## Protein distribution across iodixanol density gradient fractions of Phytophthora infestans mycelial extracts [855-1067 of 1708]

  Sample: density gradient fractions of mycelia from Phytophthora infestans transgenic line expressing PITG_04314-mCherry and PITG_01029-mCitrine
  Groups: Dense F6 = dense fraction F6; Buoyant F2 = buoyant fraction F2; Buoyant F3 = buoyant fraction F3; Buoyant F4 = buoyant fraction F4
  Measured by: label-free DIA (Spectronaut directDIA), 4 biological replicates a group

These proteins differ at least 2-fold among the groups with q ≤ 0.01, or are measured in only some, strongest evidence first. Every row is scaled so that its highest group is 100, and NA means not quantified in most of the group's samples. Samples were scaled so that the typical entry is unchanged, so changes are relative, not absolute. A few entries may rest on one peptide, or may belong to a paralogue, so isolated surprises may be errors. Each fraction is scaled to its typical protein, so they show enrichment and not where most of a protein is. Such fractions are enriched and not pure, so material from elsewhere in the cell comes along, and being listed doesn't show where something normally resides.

glutathione S-transferase, putative (PITG_03226): Dense F6 = 85, Buoyant F2 = 100, Buoyant F3 = 44, Buoyant F4 = 22; hypoxanthine-guanine phosphoribosyltransferase, putative (PITG_16856): Dense F6 = 100, Buoyant F2 = 83, Buoyant F3 = 45, Buoyant F4 = 20; conserved hypothetical protein (PITG_14747): Dense F6 = 100, Buoyant F2 = 20, Buoyant F3 = 27, Buoyant F4 = 41; 2,4-dienoyl-CoA reductase, mitochondrial precursor (PITG_13341): Dense F6 = 100, Buoyant F2 = 18, Buoyant F3 = 25, Buoyant F4 = 23; Crinkler (CRN) family protein (PITG_18554): Dense F6 = 100, Buoyant F2 = 12, Buoyant F3 = 7, Buoyant F4 = 10; conserved hypothetical protein (PITG_09374): Dense F6 = 100, Buoyant F2 = 14, Buoyant F3 = 20, Buoyant F4 = 28; conserved hypothetical protein (PITG_19530): Dense F6 = 100, Buoyant F2 = 16, Buoyant F3 = 12, Buoyant F4 = 16; conserved hypothetical protein (PITG_18602): Dense F6 = 100, Buoyant F2 = 12, Buoyant F3 = 16, Buoyant F4 = 18; conserved hypothetical protein (PITG_11171): Dense F6 = 18, Buoyant F2 = 100, Buoyant F3 = 84, Buoyant F4 = 64; transglutaminase elicitor, putative (PITG_16956): Dense F6 = 19, Buoyant F2 = 44, Buoyant F3 = 75, Buoyant F4 = 100; homogentisate 1,2-dioxygenase (PITG_01851): Dense F6 = 100, Buoyant F2 = 75, Buoyant F3 = 28, Buoyant F4 = 18; protoplast secreted protein 2 precursor (PITG_13737): Dense F6 = 59, Buoyant F2 = 100, Buoyant F3 = 62, Buoyant F4 = 21; long-chain-fatty-acid-CoA ligase, putative (PITG_11656): Dense F6 = 13, Buoyant F2 = 48, Buoyant F3 = 72, Buoyant F4 = 100; ubiquitin fusion degradation protein, putative (PITG_10857): Dense F6 = 100, Buoyant F2 = 32, Buoyant F3 = 19, Buoyant F4 = 21; ribosome biogenesis protein RLP24 (PITG_19280): Dense F6 = 100, Buoyant F2 = 22, Buoyant F3 = 22, Buoyant F4 = 34; serine/threonine-protein phosphatase PP2A (PITG_01417): Dense F6 = 22, Buoyant F2 = 100, Buoyant F3 = 47, Buoyant F4 = 26; SUMO-conjugating enzyme (SCE), putative (PITG_09705): Dense F6 = 100, Buoyant F2 = 33, Buoyant F3 = 16, Buoyant F4 = 10; glycerol kinase 1 (PITG_17445): Dense F6 = 42, Buoyant F2 = 100, Buoyant F3 = 44, Buoyant F4 = 23; Crinkler (CRN) family protein (PITG_12626): Dense F6 = 100, Buoyant F2 = 19, Buoyant F3 = 22, Buoyant F4 = 28; U3 small nucleolar RNA-associated protein, putative (PITG_03818): Dense F6 = 100, Buoyant F2 = 17, Buoyant F3 = 17, Buoyant F4 = 29; conserved hypothetical protein (PITG_11727): Dense F6 = 100, Buoyant F2 = 15, Buoyant F3 = 12, Buoyant F4 = 27; 60S ribosomal protein L12, putative (PITG_08809): Dense F6 = 100, Buoyant F2 = 22, Buoyant F3 = 25, Buoyant F4 = 24; conserved hypothetical protein (PITG_14284): Dense F6 = 100, Buoyant F2 = 16, Buoyant F3 = 22, Buoyant F4 = 28; glyceraldehyde-3-phosphate dehydrogenase, putative (PITG_17130): Dense F6 = 100, Buoyant F2 = 23, Buoyant F3 = 16, Buoyant F4 = 23; amidophosphoribosyltransferase (PITG_03493): Dense F6 = 100, Buoyant F2 = 53, Buoyant F3 = 24, Buoyant F4 = 19; nuclease, putative (PITG_22568): Dense F6 = 100, Buoyant F2 = 16, Buoyant F3 = 16, Buoyant F4 = 26; acetyl-CoA carboxylase, putative (PITG_18706): Dense F6 = 100, Buoyant F2 = 29, Buoyant F3 = 24, Buoyant F4 = 21; conserved hypothetical protein (PITG_00857): Dense F6 = 53, Buoyant F2 = 100, Buoyant F3 = 31, Buoyant F4 = 21; DNA replication licensing factor MCM5 (PITG_07399): Dense F6 = 100, Buoyant F2 = 10, Buoyant F3 = 19, Buoyant F4 = 26.
ribosomal protein L28, putative (PITG_03916): Dense F6 = 100, Buoyant F2 = 16, Buoyant F3 = 31, Buoyant F4 = 26; myosin-like protein (PITG_08306): Dense F6 = 14, Buoyant F2 = 45, Buoyant F3 = 94, Buoyant F4 = 100; xaa-Pro aminopeptidase, putative (PITG_04875): Dense F6 = 55, Buoyant F2 = 100, Buoyant F3 = 35, Buoyant F4 = 22; bifunctional purine biosynthesis protein PURH, putative (PITG_00571): Dense F6 = 100, Buoyant F2 = 29, Buoyant F3 = 19, Buoyant F4 = 18; conserved hypothetical protein (PITG_09482): Dense F6 = 15, Buoyant F2 = 100, Buoyant F3 = 49, Buoyant F4 = 22; ribose-phosphate pyrophosphokinase, putative (PITG_21397): Dense F6 = 21, Buoyant F2 = 96, Buoyant F3 = 100, Buoyant F4 = 86; conserved hypothetical protein (PITG_05861): Dense F6 = 60, Buoyant F2 = 100, Buoyant F3 = 32, Buoyant F4 = 18; metalloprotease family M17, putative (PITG_11569): Dense F6 = 100, Buoyant F2 = 59, Buoyant F3 = 24, Buoyant F4 = 16; hypothetical cleavage-induced protein (PITG_11588): Dense F6 = 100, Buoyant F2 = 29, Buoyant F3 = 23, Buoyant F4 = 15; conserved hypothetical protein (PITG_19854): Dense F6 = 100, Buoyant F2 = 33, Buoyant F3 = 20, Buoyant F4 = 17; nicotinate-nucleotide pyrophosphorylase, putative (PITG_19932): Dense F6 = 100, Buoyant F2 = 95, Buoyant F3 = 36, Buoyant F4 = 23; thioredoxin, putative (PITG_00715): Dense F6 = 50, Buoyant F2 = 100, Buoyant F3 = 45, Buoyant F4 = 21; Dicer-like 1 (DCL1) (PITG_09292): Dense F6 = 100, Buoyant F2 = 19, Buoyant F3 = 28, Buoyant F4 = 34; TFIIH basal transcription factor complex helicase XPB subunit (PITG_17617): Dense F6 = 100, Buoyant F2 = 15, Buoyant F3 = 22, Buoyant F4 = 26; conserved hypothetical protein (PITG_13620): Dense F6 = 100, Buoyant F2 = 19, Buoyant F3 = 20, Buoyant F4 = 32; Mitochondrial Protein Translocase (MPT) Family (PITG_19164): Dense F6 = 22, Buoyant F2 = 67, Buoyant F3 = 100, Buoyant F4 = 95; conserved hypothetical protein (PITG_09438): Dense F6 = 13, Buoyant F2 = 68, Buoyant F3 = 100, Buoyant F4 = 67; conserved hypothetical protein (PITG_16806): Dense F6 = 100, Buoyant F2 = 18, Buoyant F3 = 27, Buoyant F4 = 30; cleavage and polyadenylation specificity factor subunit, putative (PITG_19532): Dense F6 = 100, Buoyant F2 = 20, Buoyant F3 = 32, Buoyant F4 = 41; conserved hypothetical protein (PITG_16740): Dense F6 = 15, Buoyant F2 = 100, Buoyant F3 = 60, Buoyant F4 = 57; conserved hypothetical protein (PITG_10635): Dense F6 = 100, Buoyant F2 = 16, Buoyant F3 = 13, Buoyant F4 = 20; conserved hypothetical protein (PITG_17700): Dense F6 = 100, Buoyant F2 = 26, Buoyant F3 = 21, Buoyant F4 = 26; conserved hypothetical protein (PITG_11029): Dense F6 = 11, Buoyant F2 = 100, Buoyant F3 = 83, Buoyant F4 = 48; cystathionine gamma-lyase (PITG_08445): Dense F6 = 60, Buoyant F2 = 100, Buoyant F3 = 40, Buoyant F4 = 19; eukaryotic translation initiation factor 2 subunit alpha (PITG_07885): Dense F6 = 100, Buoyant F2 = 20, Buoyant F3 = 18, Buoyant F4 = 21; aspartyl-tRNA synthetase, putative (PITG_06873): Dense F6 = 100, Buoyant F2 = 15, Buoyant F3 = 9, Buoyant F4 = 11; transcription elongation factor SPT5, putative (PITG_05685): Dense F6 = 100, Buoyant F2 = 14, Buoyant F3 = 11, Buoyant F4 = 18; cleavage and polyadenylation specificity factor subunit 3 (PITG_07110): Dense F6 = 100, Buoyant F2 = 21, Buoyant F3 = 27, Buoyant F4 = 33; secretory protein OPEL (PITG_05156): Dense F6 = 18, Buoyant F2 = 64, Buoyant F3 = 100, Buoyant F4 = 94.
hypothetical protein (PITG_04488): Dense F6 = 100, Buoyant F2 = 34, Buoyant F3 = 22, Buoyant F4 = 15; 5-oxoprolinase (PITG_02344): Dense F6 = 100, Buoyant F2 = 82, Buoyant F3 = 37, Buoyant F4 = 20; elongation factor 1-gamma, putative (PITG_10979): Dense F6 = 22, Buoyant F2 = 84, Buoyant F3 = 72, Buoyant F4 = 100; phospholipid hydroperoxide glutathione peroxidase, putative (PITG_18317): Dense F6 = 15, Buoyant F2 = 100, Buoyant F3 = 58, Buoyant F4 = 28; conserved hypothetical protein (PITG_08660): Dense F6 = 100, Buoyant F2 = 39, Buoyant F3 = 18, Buoyant F4 = 11; conserved hypothetical protein (PITG_17349): Dense F6 = 15, Buoyant F2 = 100, Buoyant F3 = 54, Buoyant F4 = 27; ferrochelatase, mitochondrial precursor (PITG_14808): Dense F6 = 14, Buoyant F2 = 89, Buoyant F3 = 97, Buoyant F4 = 100; ribose-5-phosphate isomerase (PITG_04665): Dense F6 = 59, Buoyant F2 = 100, Buoyant F3 = 42, Buoyant F4 = 16; conserved hypothetical protein (PITG_02687): Dense F6 = 38, Buoyant F2 = 100, Buoyant F3 = 38, Buoyant F4 = 16; eukaryotic translation initiation factor 3 subunit, putative (PITG_06482): Dense F6 = 100, Buoyant F2 = 21, Buoyant F3 = 28, Buoyant F4 = 29; lipoic acid synthetase, mitochondrial precursor (PITG_14852): Dense F6 = 100, Buoyant F2 = 18, Buoyant F3 = 25, Buoyant F4 = 32; mRNA decapping enzyme (PITG_03118): Dense F6 = 100, Buoyant F2 = 15, Buoyant F3 = 17, Buoyant F4 = 25; conserved hypothetical protein (PITG_05295): Dense F6 = 20, Buoyant F2 = 100, Buoyant F3 = 32, Buoyant F4 = 18; DEAD/DEAH box RNA helicase, putative (PITG_03157): Dense F6 = 100, Buoyant F2 = 15, Buoyant F3 = 17, Buoyant F4 = 33; AP-4 complex subunit mu-1, putative (PITG_09875): Dense F6 = 100, Buoyant F2 = 21, Buoyant F3 = 22, Buoyant F4 = 20; conserved hypothetical protein (PITG_10973): Dense F6 = 100, Buoyant F2 = 14, Buoyant F3 = 16, Buoyant F4 = 25; conserved hypothetical protein (PITG_04908): Dense F6 = 100, Buoyant F2 = 7, Buoyant F3 = 11, Buoyant F4 = 25; conserved hypothetical protein (PITG_05635): Dense F6 = 100, Buoyant F2 = 18, Buoyant F3 = 23, Buoyant F4 = 32; conserved hypothetical protein (PITG_20397): Dense F6 = 20, Buoyant F2 = 87, Buoyant F3 = 95, Buoyant F4 = 100; pyridoxal biosynthesis lyase pdxS (PITG_00471): Dense F6 = 100, Buoyant F2 = 63, Buoyant F3 = 27, Buoyant F4 = 12; ribosome maturation protein SBDS, putative (PITG_00401): Dense F6 = 100, Buoyant F2 = 19, Buoyant F3 = 22, Buoyant F4 = 20; serine protease family S28, putative (PITG_08570): Dense F6 = 22, Buoyant F2 = 70, Buoyant F3 = 100, Buoyant F4 = 99; conserved hypothetical protein (PITG_07053): Dense F6 = 100, Buoyant F2 = 13, Buoyant F3 = 19, Buoyant F4 = 30; alpha-actinin-1, putative (PITG_13237): Dense F6 = 100, Buoyant F2 = 39, Buoyant F3 = 28, Buoyant F4 = 24; inorganic pyrophosphatase, putative (PITG_15553): Dense F6 = 20, Buoyant F2 = 100, Buoyant F3 = 48, Buoyant F4 = 27; histidyl-tRNA synthetase, putative (PITG_03399): Dense F6 = 100, Buoyant F2 = 13, Buoyant F3 = 25, Buoyant F4 = 37; voltage-gated potassium channel subunit beta, putative (PITG_03719): Dense F6 = 100, Buoyant F2 = 96, Buoyant F3 = 45, Buoyant F4 = 23; conserved hypothetical protein (PITG_09445): Dense F6 = 11, Buoyant F2 = 78, Buoyant F3 = 69, Buoyant F4 = 100; rRNA biogenesis protein rrp5 (PITG_16107): Dense F6 = 100, Buoyant F2 = 18, Buoyant F3 = 19, Buoyant F4 = 25.
acetoacetyl-coenzyme A synthetase (PITG_14975): Dense F6 = 100, Buoyant F2 = 28, Buoyant F3 = 23, Buoyant F4 = 23; choline dehydrogenase, putative (PITG_02968): Dense F6 = 16, Buoyant F2 = 74, Buoyant F3 = 100, Buoyant F4 = 92; conserved hypothetical protein (PITG_18862): Dense F6 = 100, Buoyant F2 = 20, Buoyant F3 = 24, Buoyant F4 = 32; 50S ribosomal protein L3-2 (PITG_11734): Dense F6 = 100, Buoyant F2 = 23, Buoyant F3 = 30, Buoyant F4 = 24; structural maintenance of chromosomes protein, putative (PITG_18091): Dense F6 = 100, Buoyant F2 = 18, Buoyant F3 = 26, Buoyant F4 = 35; 50S ribosomal protein L15 (PITG_20116): Dense F6 = 100, Buoyant F2 = 12, Buoyant F3 = 17, Buoyant F4 = 17; conserved hypothetical protein (PITG_13827): Dense F6 = 100, Buoyant F2 = 9, Buoyant F3 = 13, Buoyant F4 = 13; conserved hypothetical protein (PITG_13271): Dense F6 = 54, Buoyant F2 = 100, Buoyant F3 = 47, Buoyant F4 = 21; conserved hypothetical protein (PITG_02281): Dense F6 = 40, Buoyant F2 = 100, Buoyant F3 = 47, Buoyant F4 = 19; pre-mRNA-processing-splicing factor 8 (PITG_10969): Dense F6 = 100, Buoyant F2 = 21, Buoyant F3 = 27, Buoyant F4 = 36; conserved hypothetical protein (PITG_09521): Dense F6 = 100, Buoyant F2 = 17, Buoyant F3 = 23, Buoyant F4 = 22; conserved hypothetical protein (PITG_00184): Dense F6 = 100, Buoyant F2 = 10, Buoyant F3 = 19, Buoyant F4 = 30; conserved hypothetical protein (PITG_07972): Dense F6 = 21, Buoyant F2 = 100, Buoyant F3 = 96, Buoyant F4 = 75; conserved hypothetical protein (PITG_01815): Dense F6 = 100, Buoyant F2 = 15, Buoyant F3 = 16, Buoyant F4 = 21; inositol-3-phosphate synthase, putative (PITG_01700): Dense F6 = 100, Buoyant F2 = 77, Buoyant F3 = 32, Buoyant F4 = 20; aspartate carbamoyltransferase (PITG_06979): Dense F6 = 75, Buoyant F2 = 100, Buoyant F3 = 35, Buoyant F4 = 14; chromodomain protein, putative (PITG_02729): Dense F6 = 6, Buoyant F2 = 40, Buoyant F3 = 67, Buoyant F4 = 100; conserved hypothetical protein (PITG_18094): Dense F6 = 15, Buoyant F2 = 100, Buoyant F3 = 74, Buoyant F4 = 65; flap endonuclease 1 (PITG_03624): Dense F6 = 100, Buoyant F2 = 23, Buoyant F3 = 23, Buoyant F4 = 32; U3 small nucleolar RNA-associated protein 6 (PITG_00036): Dense F6 = 100, Buoyant F2 = 14, Buoyant F3 = 17, Buoyant F4 = 19; 60S ribosomal protein L17-2 (PITG_03353): Dense F6 = 100, Buoyant F2 = 16, Buoyant F3 = 16, Buoyant F4 = 29; aldose 1-epimerase, putative (PITG_16865): Dense F6 = 44, Buoyant F2 = 100, Buoyant F3 = 33, Buoyant F4 = 8; adenosylhomocysteinase (PITG_10198): Dense F6 = 53, Buoyant F2 = 100, Buoyant F3 = 44, Buoyant F4 = 24; conserved hypothetical protein (PITG_09448): Dense F6 = 100, Buoyant F2 = 22, Buoyant F3 = 24, Buoyant F4 = 21; gamma-soluble NSF attachment protein, putative (PITG_09419): Dense F6 = 12, Buoyant F2 = 100, Buoyant F3 = 84, Buoyant F4 = 32; dihydrodipicolinate synthase, putative (PITG_05363): Dense F6 = 88, Buoyant F2 = 100, Buoyant F3 = 45, Buoyant F4 = 27; conserved hypothetical protein (PITG_12931): Dense F6 = 100, Buoyant F2 = 18, Buoyant F3 = 23, Buoyant F4 = 28; C2 domain-containing protein, putative (PITG_02261): Dense F6 = 35, Buoyant F2 = 100, Buoyant F3 = 35, Buoyant F4 = 16; DEAD/DEAH box RNA helicase, putative (PITG_07311): Dense F6 = 100, Buoyant F2 = 20, Buoyant F3 = 18, Buoyant F4 = 29.
uroporphyrinogen decarboxylase, putative (PITG_00566): Dense F6 = 21, Buoyant F2 = 45, Buoyant F3 = 67, Buoyant F4 = 100; conserved hypothetical protein (PITG_19639): Dense F6 = 100, Buoyant F2 = 16, Buoyant F3 = 20, Buoyant F4 = 28; conserved hypothetical protein (PITG_10201): Dense F6 = 100, Buoyant F2 = 29, Buoyant F3 = 18, Buoyant F4 = 15; adenylosuccinate lyase (PITG_17983): Dense F6 = 96, Buoyant F2 = 100, Buoyant F3 = 50, Buoyant F4 = 26; 40S ribosomal protein S21 (PITG_09442): Dense F6 = 100, Buoyant F2 = 45, Buoyant F3 = 27, Buoyant F4 = 23; riboflavin biosynthesis protein ribBA, putative (PITG_14918): Dense F6 = 97, Buoyant F2 = 100, Buoyant F3 = 30, Buoyant F4 = 18; conserved hypothetical protein (PITG_19690): Dense F6 = 100, Buoyant F2 = 19, Buoyant F3 = 25, Buoyant F4 = 27; threonyl-tRNA synthetase (PITG_21071): Dense F6 = 100, Buoyant F2 = 32, Buoyant F3 = 22, Buoyant F4 = 26; glycerophosphodiesterase, putative (PITG_13245): Dense F6 = 100, Buoyant F2 = 27, Buoyant F3 = 18, Buoyant F4 = 17; DNA topoisomerase, putative (PITG_02197): Dense F6 = 100, Buoyant F2 = 11, Buoyant F3 = 13, Buoyant F4 = 22; 6-phosphofructo-2-kinase/fructose-2, 6-biphosphatase, putative (PITG_09923): Dense F6 = 100, Buoyant F2 = 30, Buoyant F3 = 18, Buoyant F4 = 21; conserved hypothetical protein (PITG_04845): Dense F6 = 100, Buoyant F2 = 16, Buoyant F3 = 15, Buoyant F4 = 24; peroxisomal hydratase-dehydrogenase-epimerase, putative (PITG_13257): Dense F6 = 100, Buoyant F2 = 20, Buoyant F3 = 22, Buoyant F4 = 32; protein phosphatase 2C, putative (PITG_00490): Dense F6 = 25, Buoyant F2 = 79, Buoyant F3 = 100, Buoyant F4 = 90; conserved hypothetical protein (PITG_15654): Dense F6 = 100, Buoyant F2 = 18, Buoyant F3 = 19, Buoyant F4 = 17; transcription factor (PITG_00676): Dense F6 = 100, Buoyant F2 = 15, Buoyant F3 = 13, Buoyant F4 = 20; eukaryotic translation initiation factor 2 subunit beta (PITG_14609): Dense F6 = 100, Buoyant F2 = 14, Buoyant F3 = 14, Buoyant F4 = 18; elongation factor 2 (PITG_10941): Dense F6 = 100, Buoyant F2 = 27, Buoyant F3 = 23, Buoyant F4 = 24; alcohol dehydrogenase, putative (PITG_03924): Dense F6 = 100, Buoyant F2 = 46, Buoyant F3 = 22, Buoyant F4 = 22; Crinkler (CRN) family protein (PITG_14349): Dense F6 = 100, Buoyant F2 = 16, Buoyant F3 = 11, Buoyant F4 = 19; sterol 3-beta-glucosyltransferase, putative (PITG_09367): Dense F6 = 18, Buoyant F2 = 100, Buoyant F3 = 73, Buoyant F4 = 46; Crinkler (CRN) family protein (PITG_07506): Dense F6 = 21, Buoyant F2 = 38, Buoyant F3 = 65, Buoyant F4 = 100; conserved hypothetical protein (PITG_03506): Dense F6 = 100, Buoyant F2 = 8, Buoyant F3 = 13, Buoyant F4 = 23; metalloprotease family M01, putative (PITG_01619): Dense F6 = 75, Buoyant F2 = 100, Buoyant F3 = 44, Buoyant F4 = 27; glutathione S-transferase omega-like protein (PITG_05516): Dense F6 = 61, Buoyant F2 = 100, Buoyant F3 = 39, Buoyant F4 = 25; programmed cell death protein, putative (PITG_14133): Dense F6 = 100, Buoyant F2 = 98, Buoyant F3 = 47, Buoyant F4 = 24; proteasome subunit beta type-7, putative (PITG_03220): Dense F6 = 100, Buoyant F2 = 49, Buoyant F3 = 31, Buoyant F4 = 17; deoxyribose-phosphate aldolase (PITG_16018): Dense F6 = 21, Buoyant F2 = 100, Buoyant F3 = 44, Buoyant F4 = 32; tRNA (cytosine-5-)-methyltransferase, putative (PITG_17298): Dense F6 = 100, Buoyant F2 = 61, Buoyant F3 = 29, Buoyant F4 = 20.
60S ribosomal protein L24, putative (PITG_17093): Dense F6 = 100, Buoyant F2 = 13, Buoyant F3 = 16, Buoyant F4 = 18; eukaryotic translation initiation factor 3 subunit, putative (PITG_13600): Dense F6 = 100, Buoyant F2 = 31, Buoyant F3 = 39, Buoyant F4 = 36; DEAD/DEAH box RNA helicase, putative (PITG_00863): Dense F6 = 100, Buoyant F2 = 20, Buoyant F3 = 20, Buoyant F4 = 23; porphobilinogen deaminase (PITG_12930): Dense F6 = 95, Buoyant F2 = 100, Buoyant F3 = 38, Buoyant F4 = 17; ubiquitin carboxyl-terminal hydrolase, putative (PITG_09508): Dense F6 = 100, Buoyant F2 = 31, Buoyant F3 = 26, Buoyant F4 = 20; conserved hypothetical protein (PITG_05854): Dense F6 = 100, Buoyant F2 = 21, Buoyant F3 = 24, Buoyant F4 = 30; conserved hypothetical protein (PITG_03065): Dense F6 = 20, Buoyant F2 = 100, Buoyant F3 = 59, Buoyant F4 = 29; conserved hypothetical protein (PITG_20388): Dense F6 = 13, Buoyant F2 = 64, Buoyant F3 = 78, Buoyant F4 = 100; phosphatidylinositol kinase (PITG_07289): Dense F6 = 9, Buoyant F2 = 100, Buoyant F3 = 56, Buoyant F4 = 36; conserved hypothetical protein (PITG_11702): Dense F6 = 100, Buoyant F2 = 89, Buoyant F3 = 38, Buoyant F4 = 21; metalloprotease family M01, putative (PITG_08804): Dense F6 = 100, Buoyant F2 = 76, Buoyant F3 = 41, Buoyant F4 = 25; calpain-like protein (PITG_15817): Dense F6 = 12, Buoyant F2 = 100, Buoyant F3 = 47, Buoyant F4 = 37; conserved hypothetical protein (PITG_06853): Dense F6 = 16, Buoyant F2 = 82, Buoyant F3 = 100, Buoyant F4 = 97; ATP-binding cassette protein, putative (PITG_21626): Dense F6 = 100, Buoyant F2 = 21, Buoyant F3 = 25, Buoyant F4 = 35; NADH-cytochrome b5 reductase (PITG_15873): Dense F6 = 16, Buoyant F2 = 38, Buoyant F3 = 60, Buoyant F4 = 100; peroxisomal acyl-coenzyme A oxidase, putative (PITG_10443): Dense F6 = 100, Buoyant F2 = 18, Buoyant F3 = 19, Buoyant F4 = 32; dimeric dihydrodiol dehydrogenase, putative (PITG_14357): Dense F6 = 74, Buoyant F2 = 100, Buoyant F3 = 42, Buoyant F4 = 22; 6-phosphofructokinase, putative (PITG_03598): Dense F6 = 100, Buoyant F2 = 84, Buoyant F3 = 43, Buoyant F4 = 26; 116 kDa U5 small nuclear ribonucleoprotein component, putative (PITG_13905): Dense F6 = 100, Buoyant F2 = 28, Buoyant F3 = 35, Buoyant F4 = 44; histone H1, putative (PITG_02255): Dense F6 = 100, Buoyant F2 = 17, Buoyant F3 = 27, Buoyant F4 = 24; prolyl endopeptidase, putative (PITG_14598): Dense F6 = 60, Buoyant F2 = 100, Buoyant F3 = 39, Buoyant F4 = 25; PITG_03292: Dense F6 = 100, Buoyant F2 = 25, Buoyant F3 = 27, Buoyant F4 = 41; DEAD/DEAH box RNA helicase, putative (PITG_08026): Dense F6 = 100, Buoyant F2 = 19, Buoyant F3 = 25, Buoyant F4 = 30; ATP phosphoribosyltransferase (PITG_09582): Dense F6 = 100, Buoyant F2 = 62, Buoyant F3 = 40, Buoyant F4 = 24; conserved hypothetical protein (PITG_11996): Dense F6 = 36, Buoyant F2 = 100, Buoyant F3 = 45, Buoyant F4 = 23; mitochondrial inner membrane protein OXA1 (PITG_01748): Dense F6 = 7, Buoyant F2 = 66, Buoyant F3 = 100, Buoyant F4 = 96; protoplast secreted protein 2 precursor (PITG_13761): Dense F6 = 62, Buoyant F2 = 100, Buoyant F3 = 56, Buoyant F4 = 27; conserved hypothetical protein (PITG_03879): Dense F6 = 100, Buoyant F2 = 13, Buoyant F3 = 16, Buoyant F4 = 24; conserved hypothetical protein (PITG_19411): Dense F6 = 100, Buoyant F2 = 22, Buoyant F3 = 26, Buoyant F4 = 34.
cleavage and polyadenylation specificity factor subunit, putative (PITG_19533): Dense F6 = 100, Buoyant F2 = 22, Buoyant F3 = 25, Buoyant F4 = 38; conserved hypothetical protein (PITG_12157): Dense F6 = 24, Buoyant F2 = 51, Buoyant F3 = 73, Buoyant F4 = 100; conserved hypothetical protein (PITG_10142): Dense F6 = 15, Buoyant F2 = 57, Buoyant F3 = 100, Buoyant F4 = 90; conserved hypothetical protein (PITG_08138): Dense F6 = 100, Buoyant F2 = 25, Buoyant F3 = 24, Buoyant F4 = 30; UDP-glucose:glycoprotein glucosyltransferase, putative (PITG_07201): Dense F6 = 19, Buoyant F2 = 41, Buoyant F3 = 71, Buoyant F4 = 100; conserved hypothetical protein (PITG_12327): Dense F6 = 21, Buoyant F2 = 100, Buoyant F3 = 51, Buoyant F4 = 33; conserved hypothetical protein (PITG_02244): Dense F6 = 100, Buoyant F2 = 29, Buoyant F3 = 31, Buoyant F4 = 37; conserved hypothetical protein (PITG_11083): Dense F6 = 100, Buoyant F2 = 17, Buoyant F3 = 17, Buoyant F4 = 29; polycomb-like protein (PITG_12169): Dense F6 = 100, Buoyant F2 = 25, Buoyant F3 = 30, Buoyant F4 = 57; glutathione transferase, theta class (PITG_12990): Dense F6 = 38, Buoyant F2 = 100, Buoyant F3 = 54, Buoyant F4 = 26; heat shock protein 90, putative (PITG_05498): Dense F6 = 20, Buoyant F2 = 47, Buoyant F3 = 81, Buoyant F4 = 100; conserved hypothetical protein (PITG_11413): Dense F6 = 100, Buoyant F2 = 21, Buoyant F3 = 27, Buoyant F4 = 42; hydroxyacylglutathione hydrolase, putative (PITG_01689): Dense F6 = 100, Buoyant F2 = 22, Buoyant F3 = 32, Buoyant F4 = 36; argininosuccinate synthase (PITG_05374): Dense F6 = 92, Buoyant F2 = 100, Buoyant F3 = 47, Buoyant F4 = 24; conserved hypothetical protein (PITG_06899): Dense F6 = 76, Buoyant F2 = 100, Buoyant F3 = 44, Buoyant F4 = 26; NADH dehydrogenase iron-sulfur protein 8, mitochondrial precursor (PITG_14612): Dense F6 = 16, Buoyant F2 = 88, Buoyant F3 = 100, Buoyant F4 = 88; 40S ribosomal protein S18 (PITG_03221): Dense F6 = 100, Buoyant F2 = 20, Buoyant F3 = 23, Buoyant F4 = 37; 60S acidic ribosomal protein P0 (PITG_17261): Dense F6 = 100, Buoyant F2 = 17, Buoyant F3 = 20, Buoyant F4 = 16; polyadenylate-binding protein 1-B (PITG_01248): Dense F6 = 100, Buoyant F2 = 23, Buoyant F3 = 26, Buoyant F4 = 31; conserved hypothetical protein (PITG_14485): Dense F6 = 100, Buoyant F2 = 23, Buoyant F3 = 23, Buoyant F4 = 37; aldose 1-epimerase, putative (PITG_13296): Dense F6 = 54, Buoyant F2 = 100, Buoyant F3 = 37, Buoyant F4 = 19; acetyl-coenzyme A synthetase (PITG_00720): Dense F6 = 100, Buoyant F2 = 30, Buoyant F3 = 23, Buoyant F4 = 27; conserved hypothetical protein (PITG_11764): Dense F6 = 100, Buoyant F2 = 18, Buoyant F3 = 20, Buoyant F4 = 30; conserved hypothetical protein (PITG_03744): Dense F6 = 100, Buoyant F2 = 27, Buoyant F3 = 29, Buoyant F4 = 34; histone H1, putative (PITG_21568): Dense F6 = 100, Buoyant F2 = 19, Buoyant F3 = 19, Buoyant F4 = 29; Poly(A) RNA polymerase, putative (PITG_18103): Dense F6 = 100, Buoyant F2 = 21, Buoyant F3 = 24, Buoyant F4 = 33; regulator of microtubule dynamics protein, putative (PITG_17263): Dense F6 = 15, Buoyant F2 = 100, Buoyant F3 = 74, Buoyant F4 = 99; conserved hypothetical protein (PITG_12670): Dense F6 = 21, Buoyant F2 = 100, Buoyant F3 = 76, Buoyant F4 = 62; cytoskeleton-associated protein, putative (PITG_14441): Dense F6 = 100, Buoyant F2 = 25, Buoyant F3 = 27, Buoyant F4 = 39.
conserved hypothetical protein (PITG_09789): Dense F6 = 100, Buoyant F2 = 47, Buoyant F3 = 34, Buoyant F4 = 29; proteasome subunit beta type-3, putative (PITG_08210): Dense F6 = 100, Buoyant F2 = 47, Buoyant F3 = 13, Buoyant F4 = 14; CRN domain-containing protein-containing protein (PITG_12072): Dense F6 = 100, Buoyant F2 = 63, Buoyant F3 = 29, Buoyant F4 = 20; uracil phosphoribosyltransferase, putative (PITG_02105): Dense F6 = 21, Buoyant F2 = 100, Buoyant F3 = 38, Buoyant F4 = 20; phosphatidylinositol kinase (PIK-G2) (PITG_22719): Dense F6 = 16, Buoyant F2 = 100, Buoyant F3 = 52, Buoyant F4 = 34; eukaryotic translation initiation factor 5B (PITG_20386): Dense F6 = 100, Buoyant F2 = 27, Buoyant F3 = 29, Buoyant F4 = 37; pyruvate kinase (PITG_09400): Dense F6 = 47, Buoyant F2 = 100, Buoyant F3 = 48, Buoyant F4 = 27; flavodoxin-like protein (PITG_13762): Dense F6 = 60, Buoyant F2 = 100, Buoyant F3 = 46, Buoyant F4 = 24; conserved hypothetical protein (PITG_07341): Dense F6 = 11, Buoyant F2 = 100, Buoyant F3 = 87, Buoyant F4 = 48; translation initiation factor IF-2, putative (PITG_13174): Dense F6 = 100, Buoyant F2 = 28, Buoyant F3 = 33, Buoyant F4 = 43.